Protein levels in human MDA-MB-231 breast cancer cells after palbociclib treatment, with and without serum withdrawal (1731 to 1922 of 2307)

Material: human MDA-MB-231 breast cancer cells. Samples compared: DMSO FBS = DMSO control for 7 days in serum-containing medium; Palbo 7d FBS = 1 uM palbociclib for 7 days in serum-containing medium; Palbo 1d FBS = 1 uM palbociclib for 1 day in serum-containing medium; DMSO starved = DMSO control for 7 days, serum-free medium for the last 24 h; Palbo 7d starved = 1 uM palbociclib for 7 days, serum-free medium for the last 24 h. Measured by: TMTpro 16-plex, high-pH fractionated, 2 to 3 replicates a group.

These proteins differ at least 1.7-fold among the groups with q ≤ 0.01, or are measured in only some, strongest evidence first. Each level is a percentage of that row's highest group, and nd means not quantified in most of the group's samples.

Gene	Protein id	Protein	DMSO FBS	Palbo 7d FBS	Palbo 1d FBS	DMSO starved	Palbo 7d starved
AHCTF1	Q8WYP5	Protein ELYS	100	60	84	92	56
HMOX2	P30519	Heme oxygenase 2	56	100	63	49	91
NR2C2	P49116	Nuclear receptor subfamily 2 group C member 2	93	57	73	100	55
RNF113A	O15541	E3 ubiquitin-protein ligase RNF113A	97	56	100	92	60
PDE8A	O60658	High affinity cAMP-specific and IBMX-insensitive 3',5'-cyclic phosphodiesterase 8A	56	100	49	51	81
FOXJ3	Q9UPW0	Forkhead box protein J3	98	55	85	100	58
DUSP4	Q13115	Dual specificity protein phosphatase 4	81	57	92	100	53
STX3	Q13277	Syntaxin-3	58	100	56	62	96
IFI30	P13284	Gamma-interferon-inducible lysosomal thiol reductase	52	81	58	52	100
ABHD11	Q8NFV4	sn-1-specific diacylglycerol lipase ABHD11	67	93	55	68	100
CCDC137	Q6PK04	Coiled-coil domain-containing protein 137	100	47	87	90	50
ZCCHC3	Q9NUD5	Zinc finger CCHC domain-containing protein 3	100	57	99	96	59
GTF2I	P78347	General transcription factor II-I	91	57	100	95	60
TSC22D4	Q9Y3Q8	TSC22 domain family protein 4	56	99	60	64	100
WDR5	P61964	WD repeat-containing protein 5	100	56	84	92	56
SETD2	Q9BYW2	Histone-lysine N-methyltransferase SETD2	100	58	84	92	56
EIF4G2	P78344	Eukaryotic translation initiation factor 4 gamma 2	100	55	92	79	55
REEP5	Q00765	Receptor expression-enhancing protein 5	50	100	54	48	100
ARID4B	Q4LE39	AT-rich interactive domain-containing protein 4B	93	57	81	100	58
XPNPEP1	Q9NQW7	Xaa-Pro aminopeptidase 1	57	96	63	58	100
CDR2L	Q86X02	Cerebellar degeneration-related protein 2-like	58	100	62	57	91
SPG7	Q9UQ90	Mitochondrial inner membrane m-AAA protease component paraplegin	56	100	53	59	98
MTHFD1L	Q6UB35	Monofunctional C1-tetrahydrofolate synthase, mitochondrial	100	56	94	82	57
ABCG2	Q9UNQ0	Broad substrate specificity ATP-binding cassette transporter ABCG2	51	81	52	66	100
CHD9	Q3L8U1	Chromodomain-helicase-DNA-binding protein 9	100	57	87	97	55
ZC3H13	Q5T200	Zinc finger CCCH domain-containing protein 13	98	59	97	100	57
RABAC1	Q9UI14	Prenylated Rab acceptor protein 1	53	100	60	61	89
PDLIM3	Q53GG5	PDZ and LIM domain protein 3	92	49	74	100	46
QRICH1	Q2TAL8	Transcriptional regulator QRICH1	100	57	87	98	60
DNAJC10	Q8IXB1	DnaJ homolog subfamily C member 10	57	100	64	60	97
PCM1	Q15154	Pericentriolar material 1 protein	99	57	82	100	58
NEPRO	Q6NW34	Nucleolus and neural progenitor protein	100	58	96	92	57
PRMT3	O60678	Protein arginine N-methyltransferase 3	92	57	100	76	56
SMN1	Q16637	Survival motor neuron protein	100	57	97	81	57
RAPGEF2	Q9Y4G8	Rap guanine nucleotide exchange factor 2	51	90	60	65	100
LETMD1	Q6P1Q0	LETM1 domain-containing protein 1	54	98	56	61	100
BRD9	Q9H8M2	Bromodomain-containing protein 9	100	53	77	83	55
REXO4	Q9GZR2	RNA exonuclease 4	98	56	100	93	58
LMF2	Q9BU23	Lipase maturation factor 2	63	100	56	70	100
SGSH	P51688	N-sulphoglucosamine sulphohydrolase	54	75	69	58	100
HSPH1	Q92598	Heat shock protein 105 kDa	98	55	100	87	57
DHRS4	Q9BTZ2	Dehydrogenase/reductase SDR family member 4	57	96	60	63	100
KRR1	Q13601	KRR1 small subunit processome component homolog	100	50	97	94	53
VPS13C	Q709C8	Intermembrane lipid transfer protein VPS13C	57	99	61	59	100
SUB1	P53999	Activated RNA polymerase II transcriptional coactivator p15	97	52	100	92	63
PABPN1	Q86U42	Polyadenylate-binding protein 2	100	40	91	88	45
TCEAL4	Q96EI5	Transcription elongation factor A protein-like 4	92	54	85	100	63
C9orf40	Q8IXQ3	Uncharacterized protein C9orf40	100	51	67	91	53
NUP43	Q8NFH3	Nucleoporin Nup43	100	52	81	80	52
VDAC1	P21796	Non-selective voltage-gated ion channel VDAC1	62	97	61	57	100
PNPLA2	Q96AD5	Patatin-like phospholipase domain-containing protein 2	64	96	52	79	100
MEAF6	Q9HAF1	Chromatin modification-related protein MEAF6	100	55	85	96	56
CD22	P20273	B-cell receptor CD22	57	96	54	53	100
DHX15	O43143	ATP-dependent RNA helicase DHX15	100	57	92	95	60
MTERF3	Q96E29	Transcription termination factor 3, mitochondrial	100	62	89	85	56
FANCA	O15360	Fanconi anemia group A protein	100	46	50	93	41
BCL2L13	Q9BXK5	Bcl-2-like protein 13	57	96	61	59	100
SDE2	Q6IQ49	Splicing regulator SDE2	100	56	83	91	55
TMEM63B	Q5T3F8	Mechanosensitive cation channel TMEM63B	57	100	62	64	96
PAIP2	Q9BPZ3	Polyadenylate-binding protein-interacting protein 2	83	49	100	96	53
AGGF1	Q8N302	Angiogenic factor with G patch and FHA domains 1	100	57	85	97	60
ECI1	P42126	Enoyl-CoA delta isomerase 1, mitochondrial	59	93	57	68	100
ENG	P17813	Endoglin	48	100	49	50	82
ELOA	Q14241	Elongin-A	100	57	98	98	59
ZNF407	Q9C0G0	Zinc finger protein 407	100	47	63	89	44
PLS1	Q14651	Plastin-1	98	57	100	100	64
SHQ1	Q6PI26	Protein SHQ1 homolog	100	50	83	73	44
TSPYL5	Q86VY4	Testis-specific Y-encoded-like protein 5	93	53	100	93	59
LSM4	Q9Y4Z0	U6 snRNA-associated Sm-like protein LSm4	100	58	97	85	53
DDX31	Q9H8H2	ATP-dependent DNA helicase DDX31	100	57	98	86	58
ATF7	P17544	Cyclic AMP-dependent transcription factor ATF-7	97	52	84	100	60
SHANK2	Q9UPX8	SH3 and multiple ankyrin repeat domains protein 2	51	100	59	48	96
ARGLU1	Q9NWB6	Arginine and glutamate-rich protein 1	100	55	94	98	64
DNAJA1	P31689	DnaJ homolog subfamily A member 1	100	51	89	82	54
SRP14	P37108	Signal recognition particle 14 kDa protein	100	57	97	100	67
SPEN	Q96T58	Msx2-interacting protein	100	57	86	98	60
SLF2	Q8IX21	SMC5-SMC6 complex localization factor protein 2	100	54	57	90	55
RNF114	Q9Y508	E3 ubiquitin-protein ligase RNF114	100	53	80	74	51
AASDHPPT	Q9NRN7	L-aminoadipate-semialdehyde dehydrogenase-phosphopantetheinyl transferase	96	56	100	82	62
STIL	Q15468	SCL-interrupting locus protein	100	59	54	89	49
GALK1	P51570	Galactokinase	57	90	65	60	100
GRHPR	Q9UBQ7	Glyoxylate reductase/hydroxypyruvate reductase	56	91	68	57	100
CEP135	Q66GS9	Centrosomal protein of 135 kDa	100	57	81	93	58
PUF60	Q9UHX1	Poly(U)-binding-splicing factor PUF60	100	57	95	90	59
TRIM28	Q13263	Transcription intermediary factor 1-beta	100	52	88	96	57
MPST	P25325	3-mercaptopyruvate sulfurtransferase	60	92	62	58	100
CLCN3	P51790	H(+)/Cl(-) exchange transporter 3	57	100	60	62	91
ANXA2	P07355	Annexin A2	52	100	51	51	99
NES	P48681	Nestin	65	100	55	75	90
HOOK2	Q96ED9	Protein Hook homolog 2	51	96	57	63	100
STAG1	Q8WVM7	Cohesin subunit SA-1	94	56	73	100	58
MAN2B1	O00754	Lysosomal alpha-mannosidase	57	84	65	59	100
SLC5A6	Q9Y289	Sodium-dependent multivitamin transporter	100	61	88	70	53
RTF1	Q92541	RNA polymerase-associated protein RTF1 homolog	100	58	88	100	61
ISOC1	Q96CN7	Isochorismatase domain-containing protein 1	100	57	92	94	60
RNPC3	Q96LT9	RNA-binding region-containing protein 3	98	57	85	100	60
GNL3L	Q9NVN8	Guanine nucleotide-binding protein-like 3-like protein	83	63	100	68	55
SRSF5	Q13243	Serine/arginine-rich splicing factor 5	89	51	93	100	62
ANXA11	P50995	Annexin A11	56	92	60	68	100
CCDC8	Q9H0W5	Coiled-coil domain-containing protein 8	86	50	97	100	51
CCDC167	Q9P0B6	Coiled-coil domain-containing protein 167	82	51	100	78	49
ENY2	Q9NPA8	Transcription and mRNA export factor ENY2	100	56	94	89	62
MCU	Q8NE86	Calcium uniporter protein, mitochondrial	60	100	58	61	100
ZFX	P17010	Zinc finger X-chromosomal protein	87	50	66	100	49
AP2A2	O94973	AP-2 complex subunit alpha-2	58	100	61	60	96
EXOC3	O60645	Exocyst complex component 3	57	93	62	60	100
FAF1	Q9UNN5	FAS-associated factor 1	100	59	87	91	57
RBM25	P49756	RNA-binding protein 25	100	58	92	91	59
LAMC1	P11047	Laminin subunit gamma-1	56	100	63	58	80
NAA40	Q86UY6	N-alpha-acetyltransferase 40	100	56	92	92	52
CAPRIN1	Q14444	Caprin-1	100	50	99	90	54
ALDH4A1	P30038	Delta-1-pyrroline-5-carboxylate dehydrogenase, mitochondrial	58	98	56	61	100
MBD4	O95243	Methyl-CpG-binding domain protein 4	89	53	54	100	51
SNRPC	P09234	U1 small nuclear ribonucleoprotein C	100	44	94	91	57
LAMA3	Q16787	Laminin subunit alpha-3	52	98	43	69	100
GYS1	P13807	Glycogen [starch] synthase, muscle	57	100	77	58	94
SUPT6H	Q7KZ85	Transcription elongation factor SPT6	100	57	82	93	59
ANXA6	P08133	Annexin A6	53	100	59	55	97
BCORL1	Q5H9F3	BCL-6 corepressor-like protein 1	100	64	89	92	53
RAB6A	P20340	Ras-related protein Rab-6A	55	100	55	56	82
AIFM1	O95831	Apoptosis-inducing factor 1, mitochondrial	55	95	57	56	100
E2F4	Q16254	Transcription factor E2F4	84	55	100	72	52
KAT5	Q92993	Histone acetyltransferase KAT5	100	49	83	100	54
SF3B4	Q15427	Splicing factor 3B subunit 4	98	52	100	95	57
NAGLU	P54802	Alpha-N-acetylglucosaminidase	56	88	66	64	100
GZF1	Q9H116	GDNF-inducible zinc finger protein 1	100	57	92	90	56
RAB11A	P62491	Ras-related protein Rab-11A	55	100	63	59	96
CDC27	P30260	Cell division cycle protein 27 homolog	100	62	81	96	57
ZNF740	Q8NDX6	Zinc finger protein 740	77	48	71	100	51
MNAT1	P51948	CDK-activating kinase assembly factor MAT1	100	58	88	90	57
LMBRD2	Q68DH5	G-protein coupled receptor-associated protein LMBRD2	63	100	57	62	94
SOX13	Q9UN79	Transcription factor SOX-13	74	56	73	100	65
NUP85	Q9BW27	Nuclear pore complex protein Nup85	100	59	80	87	57
FBXL20	Q96IG2	F-box/LRR-repeat protein 20	56	100	62	64	95
TM7SF3	Q9NS93	Transmembrane 7 superfamily member 3	58	100	45	53	88
RBM5	P52756	RNA-binding protein 5	100	57	91	93	63
ADAM8	P78325	Disintegrin and metalloproteinase domain-containing protein 8	52	100	56	75	72
DHCR24	Q15392	Delta(24)-sterol reductase	57	100	56	67	84
VSNL1	P62760	Visinin-like protein 1	57	83	54	66	100
TNFAIP8	O95379	Tumor necrosis factor alpha-induced protein 8	100	59	94	94	55
RCOR3	Q9P2K3	REST corepressor 3	100	54	78	96	54
RBMX2	Q9Y388	RNA-binding motif protein, X-linked 2	100	58	95	99	58
FCF1	Q9Y324	rRNA-processing protein FCF1 homolog	100	48	84	85	52
RPS5	P46782	Small ribosomal subunit protein uS7	95	57	100	85	60
PRPF40A	O75400	Pre-mRNA-processing factor 40 homolog A	100	57	95	89	59
ETHE1	O95571	Persulfide dioxygenase ETHE1, mitochondrial	54	96	60	63	100
NME3	Q13232	Nucleoside diphosphate kinase 3	55	95	67	65	100
CAPG	P40121	Macrophage-capping protein	50	82	52	57	100
HCFC2	Q9Y5Z7	Host cell factor 2	100	55	93	100	58
IKBKE	Q14164	Inhibitor of nuclear factor kappa-B kinase subunit epsilon	55	100	63	61	100
SLC1A4	P43007	Neutral amino acid transporter A	75	100	56	100	87
IKBKB	O14920	Inhibitor of nuclear factor kappa-B kinase subunit beta	57	94	66	64	100
PRPF8	Q6P2Q9	Pre-mRNA-processing-splicing factor 8	100	56	89	91	58
YKT6	O15498	Synaptobrevin homolog YKT6	65	100	71	58	99
DROSHA	Q9NRR4	Ribonuclease 3	100	48	72	77	49
HDDC3	Q8N4P3	Guanosine-3',5'-bis(diphosphate) 3'-pyrophosphohydrolase MESH1	80	50	100	86	62
ARL6IP6	Q8N6S5	ADP-ribosylation factor-like protein 6-interacting protein 6	92	53	73	100	51
PSPC1	Q8WXF1	Paraspeckle component 1	100	56	92	97	57
SSH1	Q8WYL5	Protein phosphatase Slingshot homolog 1	56	100	62	58	96
CCDC59	Q9P031	Thyroid transcription factor 1-associated protein 26	100	51	67	86	50
FAM177A1	Q8N128	Protein FAM177A1	58	100	60	53	89
CAMK2G	Q13555	Calcium/calmodulin-dependent protein kinase type II subunit gamma	56	97	63	59	100
CD74	P04233	HLA class II histocompatibility antigen gamma chain	39	85	45	47	100
S100A4	P26447	Protein S100-A4	48	92	60	70	100
XRCC6	P12956	X-ray repair cross-complementing protein 6	100	50	95	92	54
IFI16	Q16666	Gamma-interferon-inducible protein 16	86	57	97	100	64
SLC52A2	Q9HAB3	Solute carrier family 52, riboflavin transporter, member 2	54	100	57	52	78
NT5DC1	Q5TFE4	5'-nucleotidase domain-containing protein 1	93	57	95	100	59
NCBP3	Q53F19	Nuclear cap-binding protein subunit 3	100	58	94	98	62
ZNF276	Q8N554	Zinc finger protein 276	98	52	100	95	59
CAP2	P40123	Adenylyl cyclase-associated protein 2	59	92	71	58	100
DUSP3	P51452	Dual specificity protein phosphatase 3	72	98	74	57	100
CCAR1	Q8IX12	Cell division cycle and apoptosis regulator protein 1	92	57	100	91	62
MRPS21	P82921	Small ribosomal subunit protein bS21m	57	100	61	57	97
RP2	O75695	Protein XRP2	60	100	57	64	91
SELENOS	Q9BQE4	Selenoprotein S	96	100	83	50	75
FAR1	Q8WVX9	Fatty acyl-CoA reductase 1	64	100	54	63	78
LAMTOR1	Q6IAA8	Ragulator complex protein LAMTOR1	60	100	67	56	97
MAN2B2	Q9Y2E5	Epididymis-specific alpha-mannosidase	49	88	49	53	100
RAD1	O60671	Cell cycle checkpoint protein RAD1	100	55	77	96	58
SNRPB	P14678	Small nuclear ribonucleoprotein-associated proteins B and B'	100	57	82	81	55
MTRR	Q9UBK8	Methionine synthase reductase	89	59	100	71	57
HNRNPH1	P31943	Heterogeneous nuclear ribonucleoprotein H	100	57	93	97	60
SMPDL3A	Q92484	Cyclic GMP-AMP phosphodiesterase SMPDL3A	54	64	64	67	100
CCND2	P30279	G1/S-specific cyclin-D2	49	97	82	63	100
BRPF1	P55201	Peregrin	100	56	84	96	60
SEPSECS	Q9HD40	O-phosphoseryl-tRNA(Sec) selenium transferase	57	100	53	56	98
HSPA14	Q0VDF9	Heat shock 70 kDa protein 14	100	60	84	87	58
QSOX1	O00391	Sulfhydryl oxidase 1	57	100	56	56	85
LRRC8A	Q8IWT6	Volume-regulated anion channel subunit LRRC8A	62	100	56	62	79
NOG	Q13253	Noggin	50	100	44	46	78
ZBTB38	Q8NAP3	Zinc finger and BTB domain-containing protein 38	47	84	65	78	100